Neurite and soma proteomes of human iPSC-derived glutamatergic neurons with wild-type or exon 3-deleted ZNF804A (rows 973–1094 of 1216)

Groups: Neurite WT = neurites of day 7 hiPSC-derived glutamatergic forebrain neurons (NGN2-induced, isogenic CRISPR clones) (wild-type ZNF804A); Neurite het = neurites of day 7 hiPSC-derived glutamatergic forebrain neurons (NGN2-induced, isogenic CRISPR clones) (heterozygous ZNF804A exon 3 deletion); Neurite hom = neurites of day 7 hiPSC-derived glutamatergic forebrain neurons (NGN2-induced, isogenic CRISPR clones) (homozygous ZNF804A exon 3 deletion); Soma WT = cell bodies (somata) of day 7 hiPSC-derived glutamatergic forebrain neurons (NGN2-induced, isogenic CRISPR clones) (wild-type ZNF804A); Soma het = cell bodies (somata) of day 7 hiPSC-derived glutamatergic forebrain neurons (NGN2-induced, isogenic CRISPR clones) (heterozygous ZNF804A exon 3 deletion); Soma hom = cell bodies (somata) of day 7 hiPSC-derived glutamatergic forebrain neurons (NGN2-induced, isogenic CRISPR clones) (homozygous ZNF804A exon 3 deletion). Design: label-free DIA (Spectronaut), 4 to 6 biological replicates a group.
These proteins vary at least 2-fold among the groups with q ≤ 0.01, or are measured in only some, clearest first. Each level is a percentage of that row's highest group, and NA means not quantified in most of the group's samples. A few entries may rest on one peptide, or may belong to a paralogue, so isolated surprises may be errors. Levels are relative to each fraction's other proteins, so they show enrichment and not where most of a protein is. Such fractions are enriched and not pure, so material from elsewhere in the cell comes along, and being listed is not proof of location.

IDE [P14735]: Neurite WT = 100, Neurite het = 89, Neurite hom = 86, Soma WT = 47, Soma het = 53, Soma hom = 48; POLDIP3 [Q9BY77]: Neurite WT = 46, Neurite het = 53, Neurite hom = 53, Soma WT = 100, Soma het = 97, Soma hom = 99; POU3F2 [P20265]: Neurite WT = 42, Neurite het = 61, Neurite hom = 42, Soma WT = 85, Soma het = 100, Soma hom = 80; GMFB [P60983]: Neurite WT = 78, Neurite het = 100, Neurite hom = 94, Soma WT = 59, Soma het = 41, Soma hom = 53; PLCD1 [P51178]: Neurite WT = 87, Neurite het = 100, Neurite hom = 77, Soma WT = 50, Soma het = 55, Soma hom = 42; SMARCD2 [Q92925]: Neurite WT = 36, Neurite het = 42, Neurite hom = 44, Soma WT = 100, Soma het = 84, Soma hom = 84; SNX5 [Q9Y5X3]: Neurite WT = 78, Neurite het = 99, Neurite hom = 100, Soma WT = 58, Soma het = 67, Soma hom = 39; SYP [P08247]: Neurite WT = 73, Neurite het = 100, Neurite hom = 79, Soma WT = 59, Soma het = 43, Soma hom = 48; PHF5A [Q7RTV0]: Neurite WT = 32, Neurite het = 32, Neurite hom = 35, Soma WT = 100, Soma het = 52, Soma hom = 88; ENDOD1 [O94919]: Neurite WT = 91, Neurite het = 100, Neurite hom = 99, Soma WT = 34, Soma het = 61, Soma hom = 60; BRSK2 [Q8IWQ3]: Neurite WT = 84, Neurite het = 100, Neurite hom = 100, Soma WT = 43, Soma het = 49, Soma hom = 56; NEK9 [Q8TD19]: Neurite WT = 100, Neurite het = 98, Neurite hom = 84, Soma WT = 53, Soma het = 64, Soma hom = 46; ALKBH5 [Q6P6C2]: Neurite WT = 42, Neurite het = 48, Neurite hom = 46, Soma WT = 99, Soma het = 87, Soma hom = 100; AKAP1 [Q92667]: Neurite WT = 51, Neurite het = 56, Neurite hom = 47, Soma WT = 91, Soma het = 100, Soma hom = 66; RSU1 [Q15404]: Neurite WT = 94, Neurite het = 100, Neurite hom = 93, Soma WT = 55, Soma het = 47, Soma hom = 56.
HMGCR [P04035]: Neurite WT = 39, Neurite het = 36, Neurite hom = 32, Soma WT = 100, Soma het = 79, Soma hom = 68; NXN [Q6DKJ4]: Neurite WT = 74, Neurite het = 100, Neurite hom = 90, Soma WT = 40, Soma het = 54, Soma hom = 51; LIPA [P38571]: Neurite WT = 39, Neurite het = 53, Neurite hom = 49, Soma WT = 79, Soma het = 100, Soma hom = 71; TMEM70 [Q9BUB7]: Neurite WT = 47, Neurite het = 39, Neurite hom = 45, Soma WT = 89, Soma het = 57, Soma hom = 100; HADH [Q16836]: Neurite WT = 39, Neurite het = 42, Neurite hom = 45, Soma WT = 100, Soma het = 61, Soma hom = 78; GGCT [O75223]: Neurite WT = 100, Neurite het = 96, Neurite hom = 87, Soma WT = 46, Soma het = 48, Soma hom = 60; ARPC5L [Q9BPX5]: Neurite WT = 86, Neurite het = 100, Neurite hom = 69, Soma WT = 48, Soma het = 40, Soma hom = 48; MYADM [Q96S97]: Neurite WT = 100, Neurite het = 72, Neurite hom = 83, Soma WT = 63, Soma het = 47, Soma hom = 58; PARN [O95453]: Neurite WT = 34, Neurite het = 36, Neurite hom = 35, Soma WT = 77, Soma het = 100, Soma hom = 53; VPS4A [Q9UN37]: Neurite WT = 92, Neurite het = 99, Neurite hom = 100, Soma WT = 48, Soma het = 61, Soma hom = 62; JAKMIP2 [Q96AA8]: Neurite WT = 57, Neurite het = 100, Neurite hom = 70, Soma WT = NA, Soma het = 32, Soma hom = 36; PUS7 [Q96PZ0]: Neurite WT = 45, Neurite het = 49, Neurite hom = 49, Soma WT = 96, Soma het = 100, Soma hom = 83; GOLM2 [Q6P4E1]: Neurite WT = 38, Neurite het = 34, Neurite hom = 38, Soma WT = 100, Soma het = 97, Soma hom = 70; RNF40 [O75150]: Neurite WT = 41, Neurite het = 43, Neurite hom = 40, Soma WT = 89, Soma het = 100, Soma hom = 79; FKBP8 [Q14318]: Neurite WT = 59, Neurite het = 43, Neurite hom = 42, Soma WT = 90, Soma het = 100, Soma hom = 84.
NCOA1 [Q15788]: Neurite WT = 78, Neurite het = NA, Neurite hom = NA, Soma WT = NA, Soma het = 49, Soma hom = 100; NIPSNAP1 [Q9BPW8]: Neurite WT = 34, Neurite het = 73, Neurite hom = 68, Soma WT = 100, Soma het = 82, Soma hom = 72; OR1M1 [Q8NGA1]: Neurite WT = 100, Neurite het = 80, Neurite hom = 82, Soma WT = NA, Soma het = 31, Soma hom = 57; BCR [P11274]: Neurite WT = 100, Neurite het = 93, Neurite hom = 100, Soma WT = 48, Soma het = 64, Soma hom = 59; CORO1C [Q9ULV4]: Neurite WT = 67, Neurite het = 100, Neurite hom = 92, Soma WT = 39, Soma het = 55, Soma hom = 36; MTMR2 [Q13614]: Neurite WT = 100, Neurite het = 94, Neurite hom = 92, Soma WT = 52, Soma het = 49, Soma hom = 52; SVIL [O95425]: Neurite WT = 100, Neurite het = 97, Neurite hom = 79, Soma WT = 41, Soma het = 46, Soma hom = 47; SUMO1P1/SUMO1 [G2XKQ0]: Neurite WT = 51, Neurite het = 49, Neurite hom = 49, Soma WT = 81, Soma het = 100, Soma hom = 88; PPWD1 [Q96BP3]: Neurite WT = 32, Neurite het = 34, Neurite hom = 35, Soma WT = 57, Soma het = 81, Soma hom = 100; TMOD3 [Q9NYL9]: Neurite WT = 97, Neurite het = 100, Neurite hom = 99, Soma WT = 47, Soma het = 59, Soma hom = 57; HAT1 [O14929]: Neurite WT = 48, Neurite het = 35, Neurite hom = 45, Soma WT = 57, Soma het = 100, Soma hom = 87; NKIRAS2 [Q9NYR9]: Neurite WT = 97, Neurite het = 93, Neurite hom = 100, Soma WT = NA, Soma het = 63, Soma hom = 39; EPDR1 [Q9UM22]: Neurite WT = 41, Neurite het = 47, Neurite hom = 45, Soma WT = 79, Soma het = 100, Soma hom = 100; STARD3NL [O95772]: Neurite WT = 50, Neurite het = 55, Neurite hom = 57, Soma WT = 95, Soma het = 93, Soma hom = 100; CTNNB1 [P35222]: Neurite WT = 89, Neurite het = 100, Neurite hom = 89, Soma WT = 46, Soma het = 63, Soma hom = 61.
CTSC [P53634]: Neurite WT = 53, Neurite het = 40, Neurite hom = 47, Soma WT = 100, Soma het = 82, Soma hom = 88; PPP1R18 [Q6NYC8]: Neurite WT = 90, Neurite het = 100, Neurite hom = 88, Soma WT = 41, Soma het = 51, Soma hom = 34; ZMIZ1 [Q9ULJ6]: Neurite WT = 44, Neurite het = 40, Neurite hom = 58, Soma WT = 100, Soma het = 81, Soma hom = 86; RRAS2 [P62070]: Neurite WT = 100, Neurite het = 83, Neurite hom = 89, Soma WT = 46, Soma het = 39, Soma hom = 51; TMEM192 [Q8IY95]: Neurite WT = 39, Neurite het = 53, Neurite hom = 39, Soma WT = 84, Soma het = 57, Soma hom = 100; AGL [P35573]: Neurite WT = 100, Neurite het = 98, Neurite hom = 98, Soma WT = 58, Soma het = 66, Soma hom = 45; LCOR [Q96JN0]: Neurite WT = 41, Neurite het = 42, Neurite hom = 44, Soma WT = 80, Soma het = 100, Soma hom = 82; SYT7 [O43581]: Neurite WT = 100, Neurite het = 65, Neurite hom = 88, Soma WT = 60, Soma het = 36, Soma hom = 38; FIBP [O43427]: Neurite WT = 88, Neurite het = 65, Neurite hom = 100, Soma WT = 34, Soma het = 68, Soma hom = 46; GTPBP4 [Q9BZE4]: Neurite WT = 46, Neurite het = 52, Neurite hom = 47, Soma WT = 100, Soma het = 76, Soma hom = 89; RAB8B [Q92930]: Neurite WT = 84, Neurite het = 75, Neurite hom = 100, Soma WT = 39, Soma het = 41, Soma hom = 41; STAG2 [Q8N3U4]: Neurite WT = 45, Neurite het = 45, Neurite hom = 39, Soma WT = 100, Soma het = 86, Soma hom = 84; PABPN1 [Q86U42]: Neurite WT = 41, Neurite het = 39, Neurite hom = 40, Soma WT = 78, Soma het = 100, Soma hom = 72; WRNIP1 [Q96S55]: Neurite WT = 47, Neurite het = 57, Neurite hom = 54, Soma WT = 89, Soma het = 100, Soma hom = 91; HMG20A [Q9NP66]: Neurite WT = 35, Neurite het = 37, Neurite hom = 48, Soma WT = 52, Soma het = 100, Soma hom = 64.
RRM2B [Q7LG56]: Neurite WT = 99, Neurite het = 100, Neurite hom = 90, Soma WT = 55, Soma het = 65, Soma hom = 39; DNAJB1 [P25685]: Neurite WT = 100, Neurite het = 99, Neurite hom = 91, Soma WT = 58, Soma het = 68, Soma hom = 49; RAB10 [P61026]: Neurite WT = 76, Neurite het = 86, Neurite hom = 100, Soma WT = 42, Soma het = 42, Soma hom = 49; ACTA2 [P62736]: Neurite WT = 81, Neurite het = 83, Neurite hom = 100, Soma WT = 46, Soma het = 41, Soma hom = 51; ACTBL2 [Q562R1]: Neurite WT = 96, Neurite het = 100, Neurite hom = 96, Soma WT = 37, Soma het = 53, Soma hom = 50; GNS [P15586]: Neurite WT = 47, Neurite het = 47, Neurite hom = 48, Soma WT = 100, Soma het = 71, Soma hom = 100; SNRPD3 [P62318]: Neurite WT = 37, Neurite het = 37, Neurite hom = 34, Soma WT = 100, Soma het = 47, Soma hom = 93; TMOD2 [Q9NZR1]: Neurite WT = 100, Neurite het = 84, Neurite hom = 85, Soma WT = 48, Soma het = 48, Soma hom = 63; PSPH [P78330]: Neurite WT = 100, Neurite het = 83, Neurite hom = 87, Soma WT = 69, Soma het = 50, Soma hom = 56; KDM3B [Q7LBC6]: Neurite WT = 46, Neurite het = 55, Neurite hom = 47, Soma WT = 82, Soma het = 100, Soma hom = 92; CGGBP1 [Q9UFW8]: Neurite WT = 34, Neurite het = 38, Neurite hom = 40, Soma WT = 95, Soma het = 81, Soma hom = 100; ADAM23 [O75077]: Neurite WT = 75, Neurite het = 100, Neurite hom = 82, Soma WT = 35, Soma het = 66, Soma hom = 40; MRPL39 [Q9NYK5]: Neurite WT = 57, Neurite het = 42, Neurite hom = 56, Soma WT = 69, Soma het = 100, Soma hom = 68; G3BP2 [Q9UN86]: Neurite WT = 51, Neurite het = 49, Neurite hom = 53, Soma WT = 83, Soma het = 100, Soma hom = 85; HEXA [P06865]: Neurite WT = 40, Neurite het = 57, Neurite hom = 58, Soma WT = 86, Soma het = 100, Soma hom = 87.
NDRG3 [Q9UGV2]: Neurite WT = 83, Neurite het = 100, Neurite hom = 75, Soma WT = 50, Soma het = 37, Soma hom = 52; AMPH [P49418]: Neurite WT = 95, Neurite het = 100, Neurite hom = 93, Soma WT = 48, Soma het = 58, Soma hom = 47; EPB41L5 [Q9HCM4]: Neurite WT = 74, Neurite het = 100, Neurite hom = 84, Soma WT = 49, Soma het = 61, Soma hom = 39; MIA3 [Q5JRA6]: Neurite WT = 45, Neurite het = 47, Neurite hom = 40, Soma WT = 100, Soma het = 98, Soma hom = 80; CFDP1 [Q9UEE9]: Neurite WT = 43, Neurite het = 47, Neurite hom = 45, Soma WT = 100, Soma het = 82, Soma hom = 85; CEND1 [Q8N111]: Neurite WT = 55, Neurite het = 47, Neurite hom = 53, Soma WT = 100, Soma het = 66, Soma hom = 96; HNRNPA3 [P51991]: Neurite WT = 48, Neurite het = 53, Neurite hom = 49, Soma WT = 77, Soma het = 100, Soma hom = 88; METTL16 [Q86W50]: Neurite WT = 42, Neurite het = 50, Neurite hom = 48, Soma WT = NA, Soma het = 100, Soma hom = 99; TMEM163 [Q8TC26]: Neurite WT = 100, Neurite het = 90, Neurite hom = 90, Soma WT = 37, Soma het = 57, Soma hom = 45; TTC1 [Q99614]: Neurite WT = 99, Neurite het = 100, Neurite hom = 99, Soma WT = 70, Soma het = 46, Soma hom = 70; CECR2 [Q9BXF3]: Neurite WT = 35, Neurite het = 48, Neurite hom = 47, Soma WT = 100, Soma het = 98, Soma hom = 90; ENO3 [P13929]: Neurite WT = 87, Neurite het = 99, Neurite hom = 100, Soma WT = 39, Soma het = 71, Soma hom = 39; ADISSP [Q9GZN8]: Neurite WT = 78, Neurite het = 100, Neurite hom = 75, Soma WT = 40, Soma het = 54, Soma hom = 61; MVK [Q03426]: Neurite WT = 100, Neurite het = 83, Neurite hom = 84, Soma WT = 40, Soma het = 46, Soma hom = 40; C1orf198 [Q9H425]: Neurite WT = 85, Neurite het = 100, Neurite hom = 99, Soma WT = 71, Soma het = 50, Soma hom = 38.
NDEL1 [Q9GZM8]: Neurite WT = 88, Neurite het = 90, Neurite hom = 100, Soma WT = NA, Soma het = 55, Soma hom = 40; ARPC5 [O15511]: Neurite WT = 75, Neurite het = 100, Neurite hom = 82, Soma WT = 58, Soma het = 39, Soma hom = 57; SMU1 [Q2TAY7]: Neurite WT = 49, Neurite het = 43, Neurite hom = 51, Soma WT = 87, Soma het = 91, Soma hom = 100; MAPRE2 [Q15555]: Neurite WT = 100, Neurite het = 89, Neurite hom = 89, Soma WT = 55, Soma het = 47, Soma hom = 52; TSC22D2 [O75157]: Neurite WT = 100, Neurite het = 64, Neurite hom = 68, Soma WT = 41, Soma het = 58, Soma hom = 43; SYNGR1 [O43759]: Neurite WT = 82, Neurite het = 100, Neurite hom = 91, Soma WT = 61, Soma het = 46, Soma hom = 77; SERINC1 [Q9NRX5]: Neurite WT = 87, Neurite het = 100, Neurite hom = 97, Soma WT = 37, Soma het = 95, Soma hom = 72; MANBA [O00462]: Neurite WT = 43, Neurite het = 40, Neurite hom = 44, Soma WT = 89, Soma het = 72, Soma hom = 100; AHSA1 [O95433]: Neurite WT = 100, Neurite het = 94, Neurite hom = 89, Soma WT = 41, Soma het = 64, Soma hom = 73; AKAP12 [Q02952]: Neurite WT = 100, Neurite het = 88, Neurite hom = 100, Soma WT = 45, Soma het = 55, Soma hom = 51; LYSMD1 [Q96S90]: Neurite WT = 93, Neurite het = 100, Neurite hom = 83, Soma WT = 53, Soma het = 44, Soma hom = 49; HS1BP3 [Q53T59]: Neurite WT = 96, Neurite het = 100, Neurite hom = 70, Soma WT = 60, Soma het = 45, Soma hom = 46; POLR2B [P30876]: Neurite WT = 51, Neurite het = 51, Neurite hom = 47, Soma WT = 98, Soma het = 100, Soma hom = 93; MED20 [Q9H944]: Neurite WT = 38, Neurite het = 47, Neurite hom = 42, Soma WT = 62, Soma het = 100, Soma hom = 97; PUM2 [Q8TB72]: Neurite WT = 39, Neurite het = 49, Neurite hom = 52, Soma WT = 92, Soma het = 100, Soma hom = 66.
RAB5A [P20339]: Neurite WT = 100, Neurite het = 77, Neurite hom = 85, Soma WT = 37, Soma het = 58, Soma hom = 68; GPR107 [Q5VW38]: Neurite WT = 49, Neurite het = 52, Neurite hom = 49, Soma WT = 92, Soma het = 73, Soma hom = 100; DLG4 [P78352]: Neurite WT = 88, Neurite het = 100, Neurite hom = 90, Soma WT = 42, Soma het = 52, Soma hom = 36; PLEKHA5 [Q9HAU0]: Neurite WT = 100, Neurite het = 99, Neurite hom = 98, Soma WT = 43, Soma het = 54, Soma hom = 42; LSM14B [Q5TBP9]: Neurite WT = 44, Neurite het = 46, Neurite hom = 43, Soma WT = 100, Soma het = 76, Soma hom = 91; MAD2L1 [Q13257]: Neurite WT = 44, Neurite het = 50, Neurite hom = 47, Soma WT = 87, Soma het = 78, Soma hom = 100; PMVK [Q15126]: Neurite WT = 100, Neurite het = 100, Neurite hom = 96, Soma WT = 56, Soma het = 57, Soma hom = 50; COL6A1 [P12109]: Neurite WT = 43, Neurite het = 50, Neurite hom = 49, Soma WT = 72, Soma het = 100, Soma hom = 65; PRDX3 [P30048]: Neurite WT = 50, Neurite het = 49, Neurite hom = 48, Soma WT = 100, Soma het = 68, Soma hom = 87; QPRT [Q15274]: Neurite WT = 81, Neurite het = 100, Neurite hom = 80, Soma WT = 49, Soma het = 59, Soma hom = 55; PFKM [P08237]: Neurite WT = 100, Neurite het = 96, Neurite hom = 95, Soma WT = 49, Soma het = 57, Soma hom = 57; WASF1 [Q92558]: Neurite WT = 97, Neurite het = 100, Neurite hom = 90, Soma WT = 56, Soma het = 46, Soma hom = 59; CNOT2 [Q9NZN8]: Neurite WT = 49, Neurite het = 57, Neurite hom = 49, Soma WT = 89, Soma het = 82, Soma hom = 100; SNAP29 [O95721]: Neurite WT = 73, Neurite het = 83, Neurite hom = 100, Soma WT = 39, Soma het = 41, Soma hom = 48; TOMM40 [O96008]: Neurite WT = 55, Neurite het = 40, Neurite hom = 54, Soma WT = 85, Soma het = 92, Soma hom = 100.
PRPS1 [P60891]: Neurite WT = 100, Neurite het = 94, Neurite hom = 100, Soma WT = 40, Soma het = 51, Soma hom = 57; PPM1E [Q8WY54]: Neurite WT = 100, Neurite het = 99, Neurite hom = 97, Soma WT = 41, Soma het = 45, Soma hom = 54.